# Ceramides and sphingoid bases in purified spinal cord myelin of Klk6, PAR1 and PAR2 knockout mice at three ages

Myelin was purified by subcellular fractionation from the spinal cords of mice aged 21, 60 or 90 days, and its ceramides, dihydroceramides and sphingoid bases were measured by targeted LC-MS/MS. Kallikrein 6 (Klk6) is a serine protease made by oligodendrocytes and inflammatory cells that is linked to demyelination and neurodegeneration. It signals partly by cleaving the protease-activated receptors PAR1 and PAR2. Mice lacking Klk6 were compared with wild-type mice at 21 and 90 days, and PAR1 or PAR2 knockouts with wild type at 60 days.

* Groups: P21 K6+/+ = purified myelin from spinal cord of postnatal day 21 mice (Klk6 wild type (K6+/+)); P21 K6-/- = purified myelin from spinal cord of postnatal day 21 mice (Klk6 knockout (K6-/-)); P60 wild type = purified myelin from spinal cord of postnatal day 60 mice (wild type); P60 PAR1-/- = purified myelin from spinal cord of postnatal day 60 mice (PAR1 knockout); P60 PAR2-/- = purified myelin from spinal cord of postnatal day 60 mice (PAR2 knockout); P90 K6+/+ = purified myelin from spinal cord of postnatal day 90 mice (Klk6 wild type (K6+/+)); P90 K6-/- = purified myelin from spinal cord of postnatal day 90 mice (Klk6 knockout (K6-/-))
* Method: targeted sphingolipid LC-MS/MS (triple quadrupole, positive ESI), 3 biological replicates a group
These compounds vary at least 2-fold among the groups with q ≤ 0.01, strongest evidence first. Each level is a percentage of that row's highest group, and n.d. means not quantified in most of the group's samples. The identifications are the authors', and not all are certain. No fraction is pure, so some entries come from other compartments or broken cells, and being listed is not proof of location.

| metabolite | P21 K6+/+ | P21 K6-/- | P60 wild type | P60 PAR1-/- | P60 PAR2-/- | P90 K6+/+ | P90 K6-/- |
| --- | --- | --- | --- | --- | --- | --- | --- |
| Cer 18:0;O2/18:0 | 74 | 100 | 26 | 36 | 26 | 13 | 13 |
| Cer 18:1;O2/24:0 | 76 | 100 | 58 | 52 | 66 | 25 | 28 |
| Cer 18:1;O2/18:0 | 81 | 100 | 67 | 63 | 89 | 32 | 39 |
| Cer 18:1;O2/20:0 | 70 | 100 | 51 | 62 | 66 | 35 | 36 |
| Cer 18:1;O2/22:0 | 90 | 100 | 73 | 67 | 91 | 33 | 36 |
| Sphinganine | 83 | 100 | 33 | 50 | 50 | 33 | 50 |
| Cer 18:1;O2/16:0 | 100 | 100 | 50 | 50 | 100 | 50 | 50 |

Most ceramides, and especially dihydroceramide d18:0/18:0, are highest in myelin from 21-day-old mice and lowest at 90 days, which fits active myelin sphingolipid synthesis in young animals. Age and genotype differ together across these groups, so only groups of the same age should be compared for genotype effects. The least abundant species, such as Cer d18:1/16:0 and sphinganine, are reported at coarse precision, so their steps between groups are not reliable.